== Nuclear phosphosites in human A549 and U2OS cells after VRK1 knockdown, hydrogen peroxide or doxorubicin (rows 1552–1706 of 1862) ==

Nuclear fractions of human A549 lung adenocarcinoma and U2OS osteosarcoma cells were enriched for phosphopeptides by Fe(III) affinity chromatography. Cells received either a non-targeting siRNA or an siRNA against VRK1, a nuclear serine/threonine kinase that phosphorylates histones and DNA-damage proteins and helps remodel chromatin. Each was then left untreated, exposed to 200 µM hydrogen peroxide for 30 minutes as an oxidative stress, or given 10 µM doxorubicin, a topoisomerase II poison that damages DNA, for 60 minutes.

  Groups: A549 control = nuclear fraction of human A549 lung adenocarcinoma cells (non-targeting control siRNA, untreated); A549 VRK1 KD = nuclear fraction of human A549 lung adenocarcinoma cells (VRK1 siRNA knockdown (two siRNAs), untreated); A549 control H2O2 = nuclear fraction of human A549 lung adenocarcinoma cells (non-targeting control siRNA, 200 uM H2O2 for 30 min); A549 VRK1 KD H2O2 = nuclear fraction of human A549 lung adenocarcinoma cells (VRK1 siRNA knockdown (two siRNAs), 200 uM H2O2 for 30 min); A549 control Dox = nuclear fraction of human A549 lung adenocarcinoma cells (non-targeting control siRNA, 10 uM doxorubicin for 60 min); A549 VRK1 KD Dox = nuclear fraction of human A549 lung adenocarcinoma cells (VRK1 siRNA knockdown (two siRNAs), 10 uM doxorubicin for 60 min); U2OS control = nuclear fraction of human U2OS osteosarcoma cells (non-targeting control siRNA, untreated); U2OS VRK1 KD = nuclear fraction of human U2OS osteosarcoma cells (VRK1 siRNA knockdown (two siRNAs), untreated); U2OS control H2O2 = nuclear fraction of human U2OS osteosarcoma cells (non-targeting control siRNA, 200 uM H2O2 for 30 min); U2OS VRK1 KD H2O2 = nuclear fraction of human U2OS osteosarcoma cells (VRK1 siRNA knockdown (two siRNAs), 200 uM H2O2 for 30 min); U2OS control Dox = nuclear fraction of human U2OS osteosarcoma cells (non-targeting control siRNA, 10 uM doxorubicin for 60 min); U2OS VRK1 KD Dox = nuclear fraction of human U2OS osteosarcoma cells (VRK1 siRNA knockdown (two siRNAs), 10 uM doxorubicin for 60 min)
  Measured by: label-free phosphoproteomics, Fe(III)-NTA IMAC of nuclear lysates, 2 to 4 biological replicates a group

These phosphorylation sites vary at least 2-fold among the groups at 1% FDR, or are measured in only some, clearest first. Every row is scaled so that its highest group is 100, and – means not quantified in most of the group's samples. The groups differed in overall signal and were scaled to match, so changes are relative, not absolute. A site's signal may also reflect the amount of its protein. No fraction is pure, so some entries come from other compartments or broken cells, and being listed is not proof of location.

gene	residue	accession	protein name	A549 control	A549 VRK1 KD	A549 control H2O2	A549 VRK1 KD H2O2	A549 control Dox	A549 VRK1 KD Dox	U2OS control	U2OS VRK1 KD	U2OS control H2O2	U2OS VRK1 KD H2O2	U2OS control Dox	U2OS VRK1 KD Dox
ARHGEF17	S395	Q96PE2	Rho guanine nucleotide exchange factor 17	–	–	–	–	35	–	97	95	100	92	70	63
BACC1	S106	Q8IXM2	BPTF-associated chromatin complex component 1	27	91	–	–	–	100	–	43	–	–	–	–
STRN4	S276	Q9NRL3	Striatin-4	100	83	70	58	62	64	–	–	–	30	–	69
FNBP4	S116	Q8N3X1	Formin-binding protein 4	77	49	61	38	41	31	100	85	73	54	64	51
MKI67	S1131	P46013	Proliferation marker protein Ki-67	66	83	92	100	97	99	66	54	71	69	32	39
PHF14	S302	O94880	PHD finger protein 14	46	49	38	38	54	58	84	83	88	78	100	89
BAIAP2	S366	Q9UQB8	BAR/IMD domain-containing adapter protein 2	44	46	29	41	40	29	76	79	60	70	82	100
TOP2A	S1213	P11388	DNA topoisomerase 2-alpha	61	100	56	75	53	55	85	69	68	69	34	26
TJP1	T1569	Q07157	Tight junction protein 1	78	55	60	55	100	–	–	35	30	–	32	–
HCFC1	S666	P51610	Host cell factor 1	45	46	100	66	60	58	37	33	51	51	37	28
CIC	S1082	Q96RK0	Protein capicua homolog	92	100	50	71	–	48	35	49	–	–	–	–
LUZP1	S57	Q86V48	Leucine zipper protein 1	–	30	–	–	–	–	58	100	73	86	48	–
ZC3H13	S1364	Q5T200	Zinc finger CCCH domain-containing protein 13	34	31	100	67	77	37	47	41	60	45	27	–
KTN1	S75	Q86UP2	Kinectin	76	59	69	59	100	68	63	58	48	36	66	49
PIMREG	S131	Q9BSJ6	Protein PIMREG	40	48	26	43	50	61	86	74	79	100	63	80
SYNPO	S501	Q8N3V7	Synaptopodin	66	53	59	54	42	35	100	67	100	75	89	57
RSF1	S570	Q96T23	Remodeling and spacing factor 1	44	49	32	53	32	45	68	88	75	88	81	100
ARID4B	S666	Q4LE39	AT-rich interactive domain-containing protein 4B	27	–	100	–	84	53	44	62	68	86	75	81
SAP30	S138	O75446	Histone deacetylase complex subunit SAP30	47	46	65	51	61	39	70	93	92	86	100	96
PCM1	S68	Q15154	Pericentriolar material 1 protein	100	64	38	48	58	65	54	48	42	32	62	53
PCM1	S93	Q15154	Pericentriolar material 1 protein	95	85	50	70	89	100	66	47	55	34	86	75
HNRNPA1	S2	P09651	Heterogeneous nuclear ribonucleoprotein A1	77	69	95	100	57	33	59	77	80	96	59	58
BAZ2A	S1783	Q9UIF9	Bromodomain adjacent to zinc finger domain protein 2A	35	42	37	51	50	62	62	77	76	100	63	77
SLX4	S1469	Q8IY92	Structure-specific endonuclease subunit SLX4	66	48	51	47	55	50	91	93	90	87	92	100
KNOP1	T310	Q1ED39	Lysine-rich nucleolar protein 1	73	100	100	95	89	82	52	39	–	48	45	44
CDK12	S323	Q9NYV4	Cyclin-dependent kinase 12	82	81	56	67	63	100	60	53	34	36	62	47
MKI67	S2344	P46013	Proliferation marker protein Ki-67	50	81	75	100	72	73	49	41	44	61	30	33
RRP1B	S735	Q14684	Ribosomal RNA processing protein 1 homolog B	40	27	65	47	84	60	100	72	92	84	82	58
MED13L	S2083	Q71F56	Mediator of RNA polymerase II transcription subunit 13-like	50	89	85	100	87	98	36	28	37	44	36	31
TP53BP1	S1362	Q12888	TP53-binding protein 1	56	46	52	41	48	50	98	90	100	88	89	81
MPRIP	S220	Q6WCQ1	Myosin phosphatase Rho-interacting protein	75	56	100	65	94	58	55	43	58	43	54	30
SCRIB	S853	Q14160	Protein scribble homolog	97	51	37	44	52	40	100	61	49	46	60	48
ZNF609	S846 and/or S849	O15014	Zinc finger protein 609	63	47	37	33	56	60	66	65	52	53	77	100
ZC3H18	T796	Q86VM9	Zinc finger CCCH domain-containing protein 18	100	72	78	79	43	42	48	32	52	34	31	32
THRAP3	S939	Q9Y2W1	Thyroid hormone receptor-associated protein 3	38	39	43	41	34	31	90	100	67	59	62	60
AFDN	S1107	P55196	Afadin	46	38	32	47	49	46	55	66	56	65	74	100
LSR	S530	Q86X29	Lipolysis-stimulated lipoprotein receptor	49	49	51	52	31	32	90	100	80	91	48	55
NCOR2	S215	Q9Y618	Nuclear receptor corepressor 2	64	62	50	58	41	36	78	100	75	90	80	87
EVA1A	S114	Q9H8M9	Protein eva-1 homolog A	53	44	33	38	33	36	94	100	66	61	52	65
ZMYM3	T817	Q14202	Zinc finger MYM-type protein 3	46	39	53	42	47	37	88	81	100	90	73	67
ZNF280D	S104	Q6N043	Zinc finger protein 280D	60	54	87	93	90	100	39	46	59	63	68	73
SMARCC1	S310	Q92922	SWI/SNF complex subunit SMARCC1	38	50	40	47	42	46	58	100	69	76	70	77
DLG1	S102	Q12959	Disks large homolog 1	100	63	68	80	81	72	35	35	–	–	–	–
RSF1	S473	Q96T23	Remodeling and spacing factor 1	38	42	33	45	27	35	62	68	73	76	78	100
SCRIB	S1298	Q14160	Protein scribble homolog	99	58	64	40	65	100	43	42	31	30	53	57
NSMCE4A	T58	Q9NXX6	Non-structural maintenance of chromosomes element 4 homolog A	100	97	91	92	72	99	39	41	52	41	–	55
CEP128	S1008	Q6ZU80	Centrosomal protein of 128 kDa	55	42	32	43	36	33	98	100	83	80	61	84
MKI67	S2223	P46013	Proliferation marker protein Ki-67	38	72	80	100	76	95	44	38	55	65	32	38
PHF10	S327	Q8WUB8	PHD finger protein 10	72	68	61	57	30	43	80	86	90	90	85	100
KNOP1	S42	Q1ED39	Lysine-rich nucleolar protein 1	70	100	61	70	80	75	29	–	33	–	33	–
INCENP	S72	Q9NQS7	Inner centromere protein	34	37	37	56	69	74	67	82	68	79	66	100
CCDC9B	S201	Q6ZUT6	Coiled-coil domain-containing protein 9B	37	35	43	50	49	36	93	99	99	100	87	84
BASP1	S205	P80723	Brain acid soluble protein 1	73	65	100	100	79	80	27	–	–	–	–	–
KIAA1671	S749	Q9BY89	Uncharacterized protein KIAA1671	53	64	73	82	46	47	64	74	99	100	56	41
MCM2	S27	P49736	DNA replication licensing factor MCM2	51	55	43	50	50	51	90	98	87	100	94	87
RAI1	T472	Q7Z5J4	Retinoic acid-induced protein 1	38	–	43	–	100	80	28	–	–	–	–	–
CCDC86	S47	Q9H6F5	Coiled-coil domain-containing protein 86	64	93	75	100	68	77	57	59	58	57	50	41
BCLAF3	S15 and/or S17	A2AJT9	BCLAF1 and THRAP3 family member 3	62	75	100	87	89	59	34	35	38	32	41	33
MAP1B	S1915	P46821	Microtubule-associated protein 1B	59	31	57	32	56	47	56	70	54	66	94	100
DSG2	Y882	Q14126	Desmoglein-2	87	95	85	100	83	72	62	53	56	50	45	50
TFIP11	S98	Q9UBB9	Tuftelin-interacting protein 11	34	45	45	46	41	33	86	100	69	72	61	50
ATRX	S596	P46100	Transcriptional regulator ATRX	–	100	–	–	–	69	–	–	–	28	–	–
FLNA	S1459	P21333	Filamin-A	56	42	50	47	59	51	82	79	79	89	94	100
LARP1	S143	Q6PKG0	La-related protein 1	87	99	71	80	100	93	52	45	45	44	46	50
FOXA2	S303	Q9Y261	Hepatocyte nuclear factor 3-beta	100	92	91	68	86	63	50	41	–	–	–	–
EDC4	S729	Q6P2E9	Enhancer of mRNA-decapping protein 4	71	100	68	85	57	69	52	35	–	37	61	–
SSRP1	S671	Q08945	FACT complex subunit SSRP1	36	39	42	35	72	73	39	52	39	61	89	100
RBM15	S659	Q96T37	RNA-binding protein 15	44	36	51	45	37	33	64	76	79	100	44	43
ZDHHC5	S398	Q9C0B5	Palmitoyltransferase ZDHHC5	28	–	–	–	–	30	72	100	74	84	51	–
SSRP1	S667 and/or S668 and/or S672	Q08945	FACT complex subunit SSRP1	36	39	42	35	72	73	39	52	39	61	91	100
PCM1	S65	Q15154	Pericentriolar material 1 protein	100	64	38	48	58	65	42	48	42	32	62	53
CLASRP	S547	Q8N2M8	CLK4-associating serine/arginine rich protein	92	100	67	93	77	88	42	40	52	54	40	41
ARID1A	S772	O14497	AT-rich interactive domain-containing protein 1A	66	47	40	33	48	61	82	75	63	73	83	100
ZNF609	S842	O15014	Zinc finger protein 609	63	47	37	33	56	60	66	65	51	53	77	100
MYEF2	S498	Q9P2K5	Myelin expression factor 2	58	48	62	55	30	–	73	96	100	97	30	–
MCM2	S108	P49736	DNA replication licensing factor MCM2	39	36	38	60	34	33	56	53	58	100	69	68
PLEKHA7	S903	Q6IQ23	Pleckstrin homology domain-containing family A member 7	100	87	81	88	90	78	–	34	–	–	–	–
NUMA1	T2055	Q14980	Nuclear mitotic apparatus protein 1	49	50	–	33	50	52	84	65	53	63	100	86
HNF1B	S75 and/or S80	P35680	Hepatocyte nuclear factor 1-beta	80	82	80	83	100	95	39	–	–	–	51	–
PRRC2A	S1219	P48634	Protein PRRC2A	100	82	61	66	54	52	82	44	45	41	46	31
C1orf21	S115	Q9H246	Uncharacterized protein C1orf21	40	–	35	36	40	–	64	79	77	79	100	82
RBM15	S741	Q96T37	RNA-binding protein 15	31	55	48	58	49	53	91	100	66	78	55	60
HNRNPA1	S6	P09651	Heterogeneous nuclear ribonucleoprotein A1	40	55	57	59	48	37	78	100	75	90	68	64
DNTTIP1	S161	Q9H147	Deoxynucleotidyltransferase terminal-interacting protein 1	44	53	37	38	55	51	95	100	82	89	77	91
PSMD2	S16	Q13200	26S proteasome non-ATPase regulatory subunit 2	93	100	70	77	48	48	40	37	–	–	32	46
TNKS1BP1	S1620 and/or S1621	Q9C0C2	182 kDa tankyrase-1-binding protein	100	53	65	56	72	98	32	29	45	49	64	78
PRPF40B	S764	Q6NWY9	Pre-mRNA-processing factor 40 homolog B	43	49	48	58	46	49	76	93	78	100	85	82
TOP2A	S1247	P11388	DNA topoisomerase 2-alpha	35	61	43	60	63	60	95	94	99	100	75	67
TRIM33	S1119	Q9UPN9	E3 ubiquitin-protein ligase TRIM33	45	41	42	39	100	76	42	39	39	60	75	76
KRT18	S102	P05784	Keratin, type I cytoskeletal 18	34	–	100	74	91	–	–	–	–	–	–	–
MINK1	S763	Q8N4C8	Misshapen-like kinase 1	67	73	69	69	100	99	–	–	–	–	32	39
ZMYND8	S682	Q9ULU4	MYND-type zinc finger-containing chromatin reader ZMYND8	34	53	47	52	46	44	97	100	64	86	74	74
GTF3C3	S43	Q9Y5Q9	General transcription factor 3C polypeptide 3	60	54	69	65	100	74	42	41	44	38	71	54
CAAP1	S203	Q9H8G2	Caspase activity and apoptosis inhibitor 1	98	100	88	77	63	62	71	62	51	43	56	41
CDK12	S385	Q9NYV4	Cyclin-dependent kinase 12	71	82	56	75	82	100	55	56	50	51	76	93
NEB	S1739	P20929	Nebulin	54	89	67	80	100	70	33	36	35	–	55	38
RSF1	S629	Q96T23	Remodeling and spacing factor 1	51	50	47	55	35	53	86	97	78	82	91	100
SQSTM1	S152	Q13501	Sequestosome-1	90	100	75	89	47	74	–	–	–	–	–	–
MYLK	S305	Q15746	Myosin light chain kinase, smooth muscle	100	73	85	75	99	82	30	33	33	39	35	37
MAP1B	S1438	P46821	Microtubule-associated protein 1B	70	39	44	29	56	77	52	49	40	42	100	100
PKP2	Y10	Q99959	Plakophilin-2	41	41	51	46	58	63	95	73	100	89	98	97
HJURP	S642	Q8NCD3	Holliday junction recognition protein	–	35	–	41	49	80	84	100	92	86	86	83
CAAP1	T90	Q9H8G2	Caspase activity and apoptosis inhibitor 1	100	78	98	97	99	93	50	40	37	42	53	35
ARHGAP23	S423	Q9P227	Rho GTPase-activating protein 23	62	42	47	41	52	48	89	100	89	77	87	78
MYO18A	S2007	Q92614	Unconventional myosin-XVIIIa	82	96	96	100	76	76	54	55	49	60	45	38
SRC	Y530	P12931	Proto-oncogene tyrosine-protein kinase Src	75	97	77	95	100	99	48	34	45	47	53	45
FIP1L1	S259	Q6UN15	Pre-mRNA 3'-end-processing factor FIP1	68	100	37	72	31	49	48	48	34	30	30	34
KLC2	S582	Q9H0B6	Kinesin light chain 2	100	84	79	80	73	75	51	43	49	47	85	81
PWP1	S50	Q13610	Periodic tryptophan protein 1 homolog	95	83	75	100	30	34	98	86	92	75	49	45
UTP20	T1741	O75691	Small subunit processome component 20 homolog	68	76	93	88	100	93	76	65	64	61	47	31
MTCL1	T1417	Q9Y4B5	Microtubule cross-linking factor 1	91	100	67	89	71	88	–	–	37	–	–	39
PCM1	S1263	Q15154	Pericentriolar material 1 protein	100	81	44	57	57	73	53	49	43	33	83	57
JADE3	S566	Q92613	Protein Jade-3	32	39	35	43	66	56	75	91	68	81	91	100
KHDRBS1	S20	Q07666	KH domain-containing, RNA-binding, signal transduction-associated protein 1	39	33	66	47	100	57	38	42	60	53	52	39
TMPO	S177	P42167	Lamina-associated polypeptide 2, isoforms beta/gamma	73	58	92	68	100	77	47	41	49	45	44	34
SVIL	S644	O95425	Supervillin	46	57	37	41	53	51	88	100	83	76	84	100
MYO18A	S1974	Q92614	Unconventional myosin-XVIIIa	100	74	53	61	73	74	59	48	49	43	61	65
MPRIP	S224	Q6WCQ1	Myosin phosphatase Rho-interacting protein	75	56	100	65	94	58	55	43	58	43	54	32
BRD4	S1117	O60885	Bromodomain-containing protein 4	35	35	48	39	100	79	40	50	37	47	69	60
NUP214	T670	P35658	Nuclear pore complex protein Nup214	69	53	52	50	40	49	70	75	69	74	79	100
ACIN1	S657	Q9UKV3	Apoptotic chromatin condensation inducer in the nucleus	100	87	94	83	78	76	63	61	54	48	56	49
SON	S2031	P18583	Protein SON	56	58	57	56	46	56	88	100	80	93	88	82
SENP3	S69	Q9H4L4	Sentrin-specific protease 3	45	49	100	92	93	89	57	49	58	39	60	38
DDX17	S599	Q92841	Probable ATP-dependent RNA helicase DDX17	53	40	67	69	100	63	40	34	69	62	42	45
CHD4	S1602	Q14839	Chromodomain-helicase-DNA-binding protein 4	42	46	50	41	66	59	67	70	76	76	100	95
FAM83H	S998	Q6ZRV2	Protein FAM83H	100	83	98	84	99	69	–	44	–	40	–	–
PARD3	S156	Q8TEW0	Partitioning defective 3 homolog	–	–	–	–	–	–	85	95	83	100	34	45
MTCL1	S1421	Q9Y4B5	Microtubule cross-linking factor 1	91	100	67	89	71	88	–	51	37	–	–	39
YAF2	S136	Q8IY57	YY1-associated factor 2	60	86	80	100	41	54	75	93	64	99	42	59
ZFX/ZFY	S274	P17010	Zinc finger X-chromosomal protein	97	97	100	95	66	68	73	59	60	46	52	40
ARHGAP21	S1514	Q5T5U3	Rho GTPase-activating protein 21	69	64	62	56	100	68	47	48	42	51	31	32
TOR1AIP1	S215	Q5JTV8	Torsin-1A-interacting protein 1	76	94	97	100	98	82	51	58	42	50	54	62
SRCAP	S2725	Q6ZRS2	Helicase SRCAP	48	43	100	90	93	79	51	39	43	43	55	61
RFC1	S1104	P35251	Replication factor C subunit 1	32	34	72	95	100	75	–	–	54	–	85	84
PRRC2A	S1110	P48634	Protein PRRC2A	100	91	77	86	87	87	50	43	47	45	54	57
SPEN	S1062	Q96T58	Msx2-interacting protein	94	87	100	85	97	75	66	47	48	48	68	53
ARHGAP21	T234	Q5T5U3	Rho GTPase-activating protein 21	100	71	33	56	64	41	–	–	–	–	–	–
STRN	S245	O43815	Striatin	61	46	41	46	49	50	52	43	56	42	98	100
DOCK6	S1308	Q96HP0	Dedicator of cytokinesis protein 6	31	39	64	58	36	–	85	88	84	100	58	61
PABPN1/BCL2L2	S150	Q86U42	Polyadenylate-binding protein 2	97	100	71	91	45	51	60	54	52	52	40	35
PHLDB2	S513	Q86SQ0	Pleckstrin homology-like domain family B member 2	69	57	49	51	58	62	97	100	81	86	90	96
SVIL	S270	O95425	Supervillin	31	50	47	58	53	65	82	100	84	85	86	67
ANAPC1	S688	Q9H1A4	Anaphase-promoting complex subunit 1	91	78	85	67	54	39	100	89	94	73	56	52
BCORL1	S1033	Q5H9F3	BCL-6 corepressor-like protein 1	34	–	61	54	76	56	70	88	74	100	72	98
PRDM2	S643	Q13029	PR domain zinc finger protein 2	59	55	62	49	54	52	93	100	90	92	84	93
SZRD1	S39	Q7Z422	SUZ RNA-binding domain-containing	100	77	91	55	88	91	–	42	34	–	45	–
CDK12	S383	Q9NYV4	Cyclin-dependent kinase 12	71	82	56	75	79	100	55	57	50	53	76	93
SRSF8	S2	Q9BRL6	Serine/arginine-rich splicing factor 8	52	60	42	49	32	57	83	84	88	76	80	100
GIGYF2	S593	Q6Y7W6	GRB10-interacting GYF protein 2	100	72	78	85	47	58	46	33	67	46	–	–
CLDN12	S231	P56749	Claudin-12	36	33	–	–	35	–	100	77	60	73	72	61
FTH1	S179	P02794	Ferritin heavy chain	70	69	46	98	43	100	–	–	32	65	–	66
EPC2	S119	Q52LR7	Enhancer of polycomb homolog 2	53	44	43	44	34	32	100	84	86	69	71	59
SPEN	S1268 and/or S1278	Q96T58	Msx2-interacting protein	100	73	93	78	84	73	56	48	59	59	48	46
ARID1B	S585	Q8NFD5	AT-rich interactive domain-containing protein 1B	37	–	46	–	62	38	60	59	51	79	77	100
HNRNPM	S528	P52272	Heterogeneous nuclear ribonucleoprotein M	48	39	59	46	–	–	66	92	81	100	42	60